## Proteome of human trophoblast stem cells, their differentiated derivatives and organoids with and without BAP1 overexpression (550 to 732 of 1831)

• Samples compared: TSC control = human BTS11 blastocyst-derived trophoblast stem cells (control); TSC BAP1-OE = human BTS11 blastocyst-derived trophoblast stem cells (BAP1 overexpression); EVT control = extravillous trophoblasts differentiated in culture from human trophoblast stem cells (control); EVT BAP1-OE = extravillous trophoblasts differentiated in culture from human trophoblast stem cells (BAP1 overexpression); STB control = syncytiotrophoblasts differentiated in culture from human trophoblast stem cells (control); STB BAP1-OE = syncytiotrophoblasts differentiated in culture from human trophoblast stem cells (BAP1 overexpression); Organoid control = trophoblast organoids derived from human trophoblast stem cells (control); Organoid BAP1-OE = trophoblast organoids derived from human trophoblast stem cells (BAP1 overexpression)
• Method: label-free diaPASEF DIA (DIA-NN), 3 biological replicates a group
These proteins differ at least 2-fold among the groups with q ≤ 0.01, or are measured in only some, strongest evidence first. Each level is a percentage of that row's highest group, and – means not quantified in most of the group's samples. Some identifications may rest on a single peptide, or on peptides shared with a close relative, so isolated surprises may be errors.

Gene name	Protein id	Protein name	TSC control	TSC BAP1-OE	EVT control	EVT BAP1-OE	STB control	STB BAP1-OE	Organoid control	Organoid BAP1-OE
GALNT3	Q14435	Polypeptide N-acetylgalactosaminyltransferase 3	28	–	67	64	46	58	68	100
CRTAP	O75718	Cartilage-associated protein	100	90	83	85	63	67	53	36
LBR	Q14739	Delta(14)-sterol reductase LBR	100	97	48	39	41	46	48	42
TMEM33	P57088	Transmembrane protein 33	45	47	64	50	100	68	45	34
POLD2	P49005	DNA polymerase delta subunit 2	100	79	47	38	40	–	58	53
TAGLN	Q01995	Transgelin	30	45	36	78	25	100	33	19
AASDHPPT	Q9NRN7	L-aminoadipate-semialdehyde dehydrogenase-phosphopantetheinyl transferase	100	98	71	72	48	33	55	46
SLC25A24	Q6NUK1	Mitochondrial adenyl nucleotide antiporter SLC25A24	41	41	85	85	44	58	83	100
BAG2	O95816	BAG family molecular chaperone regulator 2	97	100	50	56	34	50	45	37
MSN	P26038	Moesin	76	100	46	63	35	67	60	82
HP1BP3	Q5SSJ5	Heterochromatin protein 1-binding protein 3	44	42	89	100	71	70	78	93
BCAM	P50895	Basal cell adhesion molecule	61	48	100	97	57	42	41	33
MESD	Q14696	LRP chaperone MESD	46	41	66	61	100	76	53	51
MRTO4	Q9UKD2	mRNA turnover protein 4 homolog	100	90	40	34	64	53	67	62
GINS3	Q9BRX5	DNA replication complex GINS protein PSF3	98	100	–	32	25	50	45	45
RTN4	Q9NQC3	Reticulon-4	40	44	69	73	43	54	100	98
HPCAL1	P37235	Hippocalcin-like protein 1	35	32	72	69	93	83	99	100
CHTOP	Q9Y3Y2	Chromatin target of PRMT1 protein	57	50	29	27	37	30	87	100
SPCS2	Q15005	Signal peptidase complex subunit 2	44	45	81	67	100	78	66	61
POR	P16435	NADPH--cytochrome P450 reductase	53	49	50	44	100	87	49	57
LXN	Q9BS40	Latexin	22	–	37	55	–	–	70	100
HERPUD1	Q15011	Homocysteine-responsive endoplasmic reticulum-resident ubiquitin-like domain member 1 protein	–	–	61	40	100	61	25	–
SLC17A5	Q9NRA2	Sialin	39	31	61	100	44	54	44	51
TPP1	O14773	Tripeptidyl-peptidase 1	51	40	86	83	100	61	87	91
SCARB1	Q8WTV0	Scavenger receptor class B member 1	36	27	72	52	100	73	41	28
SNX9	Q9Y5X1	Sorting nexin-9	40	41	60	69	76	97	83	100
SEPTIN8	Q92599	Septin-8	50	42	79	94	71	100	93	99
GTSF1	Q8WW33	Gametocyte-specific factor 1	93	100	41	40	29	41	54	58
TRIM25	Q14258	E3 ubiquitin/ISG15 ligase TRIM25	40	42	84	82	58	47	53	100
P4HA2	O15460	Prolyl 4-hydroxylase subunit alpha-2	53	51	85	100	37	61	53	53
NBPF9/NBPF12/NBPF15/…	P0DPF3	NBPF family member NBPF9	–	–	23	17	49	100	–	–
ECHDC1	Q9NTX5	Ethylmalonyl-CoA decarboxylase	100	89	51	66	50	65	40	40
FAH	P16930	Fumarylacetoacetase	86	100	52	43	36	46	56	54
LAMP1	P11279	Lysosome-associated membrane glycoprotein 1	60	49	73	68	100	65	39	33
TRAP1	Q12931	Heat shock protein 75 kDa, mitochondrial	100	96	62	57	64	61	57	47
CD63	P08962	CD63 antigen	37	35	72	66	100	86	62	58
AUH	Q13825	Methylglutaconyl-CoA hydratase, mitochondrial	45	42	89	100	68	53	54	55
CSRP2	Q16527	Cysteine and glycine-rich protein 2	100	100	65	58	46	55	56	31
IFRD1	O00458	Interferon-related developmental regulator 1	–	–	100	43	60	52	18	27
SLC6A6	P31641	Sodium- and chloride-dependent taurine transporter	48	46	36	32	46	37	100	88
PTPRM	P28827	Receptor-type tyrosine-protein phosphatase mu	46	47	54	71	38	51	85	100
DHX30	Q7L2E3	ATP-dependent RNA helicase DHX30	97	100	56	55	69	58	48	45
BLVRA	P53004	Biliverdin reductase A	95	97	42	47	39	49	70	100
HMGB3	O15347	High mobility group protein B3	38	30	100	71	59	41	67	51
SH2D4A	Q9H788	SH2 domain-containing protein 4A	100	100	38	39	46	46	52	52
PLPP3	O14495	Phospholipid phosphatase 3	40	28	61	41	100	87	55	38
PTCD1	O75127	Pentatricopeptide repeat-containing protein 1, mitochondrial	83	100	–	–	47	44	–	31
DGKA	P23743	Diacylglycerol kinase alpha	43	54	72	100	32	56	65	80
STXBP1	P61764	Syntaxin-binding protein 1	62	67	87	80	100	100	37	40
PEG3	Q9GZU2	Paternally-expressed gene 3 protein	100	73	31	31	–	–	70	57
BCAP31	P51572	B-cell receptor-associated protein 31	46	41	81	73	78	72	88	100
CDK6	Q00534	Cyclin-dependent kinase 6	98	100	–	35	–	–	45	40
PRPS1L1/PRPS1	P21108	Ribose-phosphate pyrophosphokinase 3	90	100	62	97	41	65	42	36
PEPD	P12955	Xaa-Pro dipeptidase	86	100	75	85	78	88	40	45
LRRC40	Q9H9A6	Leucine-rich repeat-containing protein 40	100	96	64	74	39	57	73	86
TMEM106B	Q9NUM4	Transmembrane protein 106B	45	53	60	55	100	70	41	37
SORT1	Q99523	Sortilin	61	53	96	100	59	72	59	40
LMAN2	Q12907	Vesicular integral-membrane protein VIP36	49	42	83	76	100	76	89	73
EML2	O95834	Echinoderm microtubule-associated protein-like 2	49	47	81	91	60	62	100	100
IMPA2	O14732	Inositol monophosphatase 2	44	58	100	75	72	47	32	25
DDX21	Q9NR30	Nucleolar RNA helicase 2	93	100	36	31	64	47	60	57
CCDC97	Q96F63	Coiled-coil domain-containing protein 97	35	32	59	48	100	73	40	38
POLD1	P28340	DNA polymerase delta catalytic subunit	100	92	48	44	44	57	60	52
PAK1	Q13153	Serine/threonine-protein kinase PAK 1	38	38	100	84	93	62	67	75
PIN4	Q9Y237	Peptidyl-prolyl cis-trans isomerase NIMA-interacting 4	97	100	67	61	47	57	50	45
GNG5/GNG5B	P63218	Guanine nucleotide-binding protein G(I)/G(S)/G(O) subunit gamma-5	63	88	29	53	44	82	86	100
TM9SF1	O15321	Transmembrane 9 superfamily member 1	41	42	96	90	100	91	80	76
CRMP1/DPYSL3/DPYSL2	Q14194	Dihydropyrimidinase-related protein 1	100	94	25	35	36	81	71	73
MYDGF	Q969H8	Myeloid-derived growth factor	42	32	83	75	100	65	49	44
SGPL1	O95470	Sphingosine-1-phosphate lyase 1	88	89	42	59	82	100	72	95
CLIC1	O00299	Chloride intracellular channel protein 1	46	55	51	67	43	63	68	100
MCM6	Q14566	DNA replication licensing factor MCM6	100	98	51	43	47	52	50	42
ARL2	P36404	ADP-ribosylation factor-like protein 2	100	96	61	60	45	49	52	52
MCMBP	Q9BTE3	Mini-chromosome maintenance complex-binding protein	93	100	44	45	42	55	47	49
NIPSNAP3A	Q9UFN0	Protein NipSnap homolog 3A	36	45	91	100	51	68	39	45
AAMP	Q13685	Angio-associated migratory cell protein	100	91	41	40	51	49	47	46
CGN	Q9P2M7	Cingulin	100	95	34	62	37	50	85	100
UBE2H	P62256	Ubiquitin-conjugating enzyme E2 H	51	47	95	100	95	98	48	53
STX5	Q13190	Syntaxin-5	41	46	76	66	100	94	63	63
CRYZ	Q08257	Quinone oxidoreductase	83	86	44	57	42	61	92	100
DLX3	O60479	Homeobox protein DLX-3	41	45	67	66	88	100	49	31
PFKP	Q01813	ATP-dependent 6-phosphofructokinase, platelet type	52	57	39	50	43	71	92	100
FUT8	Q9BYC5	Alpha-(1,6)-fucosyltransferase	48	39	84	100	38	55	85	91
PHLDA3	Q9Y5J5	Pleckstrin homology-like domain family A member 3	62	56	73	100	80	85	36	42
FBXL18	Q96ME1	F-box/LRR-repeat protein 18	100	92	53	49	80	85	45	43
TRIOBP	Q9H2D6	TRIO and F-actin-binding protein	41	36	77	76	57	74	90	100
CANX	P27824	Calnexin	37	35	65	52	100	68	48	38
TMED3	Q9Y3Q3	Transmembrane emp24 domain-containing protein 3	46	33	100	80	79	67	99	75
DHRS9	Q9BPW9	Dehydrogenase/reductase SDR family member 9	–	–	30	23	100	55	30	23
DIAPH1	O60610	Protein diaphanous homolog 1	48	55	88	81	90	94	91	100
MAOA	P21397	Amine oxidase [flavin-containing] A	32	30	89	94	100	93	38	51
GRSF1	Q12849	G-rich sequence factor 1	89	100	50	47	50	56	45	43
CNN2	Q99439	Calponin-2	71	100	59	70	29	87	58	60
TMA7/TMA7B	Q9Y2S6	Translation machinery-associated protein 7	89	100	66	53	50	54	43	24
TUBB6	Q9BUF5	Tubulin beta-6 chain	56	59	86	100	39	65	55	52
VAPA	Q9P0L0	Vesicle-associated membrane protein-associated protein A	53	48	53	53	64	62	92	100
HPRT1	P00492	Hypoxanthine-guanine phosphoribosyltransferase	100	92	37	36	28	27	51	50
TMED7	Q9Y3B3	Transmembrane emp24 domain-containing protein 7	46	35	98	72	100	74	77	70
ACOT2/ACOT1/ACOT6	P49753	Acyl-coenzyme A thioesterase 2, mitochondrial	35	32	100	68	73	39	40	42
PPAT	Q06203	Amidophosphoribosyltransferase	100	91	58	55	36	52	82	74
EIF3G	O75821	Eukaryotic translation initiation factor 3 subunit G	78	77	72	65	100	79	52	44
OTUB2	Q96DC9	Ubiquitin thioesterase OTUB2	28	–	50	42	79	100	15	–
RAB23	Q9ULC3	Ras-related protein Rab-23	86	100	66	66	31	64	76	71
SRPK2/SRPK1/SRPK3	P78362	SRSF protein kinase 2	100	70	41	39	52	48	45	49
PSG3/PSG8	Q16557	Pregnancy-specific beta-1-glycoprotein 3	–	–	44	50	100	26	30	56
RAP2A/RAP2B/RAP2C	P10114	Ras-related protein Rap-2a	45	45	100	100	62	69	58	46
SBNO2/SBNO1	Q9Y2G9	Protein strawberry notch homolog 2	91	100	45	45	54	49	36	33
POGLUT3	Q7Z4H8	Protein O-glucosyltransferase 3	29	28	51	52	–	66	92	100
SLC39A14	Q15043	Metal cation symporter ZIP14	100	78	31	34	63	60	–	–
TNPO1	Q92973	Transportin-1	48	47	63	62	87	100	55	52
PCTP	Q9UKL6	Phosphatidylcholine transfer protein	45	42	100	86	91	94	42	36
NDRG3	Q9UGV2	Protein NDRG3	100	89	54	59	58	41	51	46
PFKL/PFKP	P17858	ATP-dependent 6-phosphofructokinase, liver type	54	48	36	48	39	63	93	100
HEBP2	Q9Y5Z4	Heme-binding protein 2	47	48	97	98	70	74	79	100
CHMP1A	Q9HD42	Charged multivesicular body protein 1a	88	100	48	53	43	49	57	65
HSPA13	P48723	Heat shock 70 kDa protein 13	45	40	55	43	100	69	39	32
GPHN	Q9NQX3	Gephyrin	94	100	39	40	–	36	37	43
QNG1	Q5T6V5	Queuosine 5'-phosphate N-glycosylase/hydrolase	100	99	60	62	45	56	70	74
RCN2	Q14257	Reticulocalbin-2	62	62	100	81	84	89	45	36
LDHB	P07195	L-lactate dehydrogenase B chain	96	100	99	90	94	92	68	49
TMEM167A	Q8TBQ9	Protein kish-A	34	39	63	62	100	65	73	77
FIS1	Q9Y3D6	Mitochondrial fission 1 protein	46	43	91	100	72	84	71	82
KIF21A	Q7Z4S6	Kinesin-like protein KIF21A	42	42	66	53	100	99	49	45
GOLGA2	Q08379	Golgin subfamily A member 2	43	44	68	58	100	65	74	74
DPYSL3/DPYSL2	Q14195	Dihydropyrimidinase-related protein 3	70	100	30	38	38	62	47	49
DSG3	P32926	Desmoglein-3	34	34	40	41	–	–	87	100
METAP2	P50579	Methionine aminopeptidase 2	99	100	67	88	85	100	43	50
SH3KBP1	Q96B97	SH3 domain-containing kinase-binding protein 1	30	31	42	59	73	100	33	44
PPP1R2/PPP1R2B	P41236	Protein phosphatase inhibitor 2	91	100	26	32	61	76	48	41
GPC1	P35052	Glypican-1	35	34	71	52	79	45	100	73
MCM2	P49736	DNA replication licensing factor MCM2	100	92	48	41	47	53	55	46
DCUN1D4/DCUN1D5	Q92564	DCN1-like protein 4	93	100	47	39	52	39	41	40
RTN3	O95197	Reticulon-3	47	46	77	73	100	97	86	94
GOLGA4	Q13439	Golgin subfamily A member 4	48	48	86	79	100	87	69	67
DNMT1	P26358	DNA (cytosine-5)-methyltransferase 1	100	88	46	38	49	46	73	69
ARSA	P15289	Arylsulfatase A	38	36	75	100	34	43	52	67
SP6	Q3SY56	Transcription factor Sp6	63	59	45	33	100	76	76	71
LGALS8	O00214	Galectin-8	72	46	32	28	63	51	100	94
YIF1A	O95070	Protein YIF1A	40	43	100	89	87	74	55	50
PALM3	A6NDB9	Paralemmin-3	100	88	52	64	64	72	47	32
RAP2B	P61225	Ras-related protein Rap-2b	40	46	100	89	40	54	62	60
FXYD3	Q14802	FXYD domain-containing ion transport regulator 3	30	–	100	78	70	–	47	63
UBE2E1/UBE2E3/UBE2E2	P51965	Ubiquitin-conjugating enzyme E2 E1	80	100	52	57	43	48	51	45
SRXN1	Q9BYN0	Sulfiredoxin-1	86	100	–	30	53	55	–	22
FDFT1	P37268	Squalene synthase	93	99	59	66	61	100	42	43
LLGL2	Q6P1M3	LLGL scribble cell polarity complex component 2	51	52	32	58	35	66	65	100
FAM3C	Q92520	Protein FAM3C	42	47	93	78	86	86	86	100
RHOB	P62745	Rho-related GTP-binding protein RhoB	47	48	64	59	70	100	33	29
TCAF1	Q9Y4C2	TRPM8 channel-associated factor 1	88	73	40	35	100	75	42	32
WDR77	Q9BQA1	Methylosome protein WDR77	91	100	56	53	75	70	58	49
C2orf72	A6NCS6	Uncharacterized protein C2orf72	30	–	100	76	89	72	44	36
CNPY2	Q9Y2B0	Protein canopy homolog 2	51	44	100	77	83	53	49	46
RAB3D/RAP1B/RAP1A/…	O95716	Ras-related protein Rab-3D	33	30	67	52	100	65	36	33
S100A13	Q99584	Protein S100-A13	51	60	32	58	48	73	88	100
SMC4	Q9NTJ3	Structural maintenance of chromosomes protein 4	95	100	47	43	51	62	59	56
TNKS1BP1	Q9C0C2	182 kDa tankyrase-1-binding protein	68	64	30	41	56	95	83	100
HMGCS1	Q01581	Hydroxymethylglutaryl-CoA synthase, cytoplasmic	100	90	54	68	74	86	37	32
H4C1	P62805	Histone H4	87	76	24	16	21	14	100	93
ELOVL5	Q9NYP7	Very long chain fatty acid elongase 5	100	88	95	75	92	64	63	38
SLC39A10	Q9ULF5	Zinc transporter ZIP10	56	48	58	44	100	53	43	30
OGDH	Q02218	2-oxoglutarate dehydrogenase complex component E1	50	50	89	95	100	87	80	92
FLNB	O75369	Filamin-B	44	45	67	82	63	86	81	100
SEC24A	O95486	Protein transport protein Sec24A	46	52	73	62	100	80	50	45
MCM3	P25205	DNA replication licensing factor MCM3	100	95	52	44	46	56	54	43
CPNE3	O75131	Copine-3	87	83	52	54	35	42	98	100
SLC2A1	P11166	Solute carrier family 2, facilitated glucose transporter member 1	49	33	78	46	76	56	100	86
PXN	P49023	Paxillin	51	50	74	82	42	63	89	100
CMTM3	Q96MX0	CKLF-like MARVEL transmembrane domain-containing protein 3	33	31	100	69	34	29	–	23
UBXN7	O94888	UBX domain-containing protein 7	95	100	61	69	42	55	76	78
CHP1	Q99653	Calcineurin B homologous protein 1	45	48	75	77	100	87	64	65
SERPINB8/SERPINB9	P50452	Serpin B8	26	–	–	48	–	–	88	100
ERLEC1	Q96DZ1	Endoplasmic reticulum lectin 1	44	45	88	64	100	71	65	62
PABPC1/PABPC3	P11940	Polyadenylate-binding protein 1	51	52	67	55	100	82	55	46
TMEM43	Q9BTV4	Transmembrane protein 43	51	48	74	62	55	51	99	100
FRG1	Q14331	Protein FRG1	96	76	–	31	–	–	93	100
IRGQ	Q8WZA9	Immunity-related GTPase family Q protein	87	100	47	62	46	57	59	66
RACGAP1	Q9H0H5	Rac GTPase-activating protein 1	100	88	–	29	–	–	60	68
MYBBP1A	Q9BQG0	Myb-binding protein 1A	100	92	49	38	57	58	65	61
ALDH2	P05091	Aldehyde dehydrogenase, mitochondrial	66	65	97	100	40	65	54	39
CLIC4	Q9Y696	Chloride intracellular channel protein 4	47	49	76	83	84	100	61	62
SORD	Q00796	Sorbitol dehydrogenase	85	100	61	60	–	44	45	35
TRIP10	Q15642	Cdc42-interacting protein 4	52	50	48	56	42	54	70	100
MDN1	Q9NU22	Midasin	100	93	56	50	68	54	53	43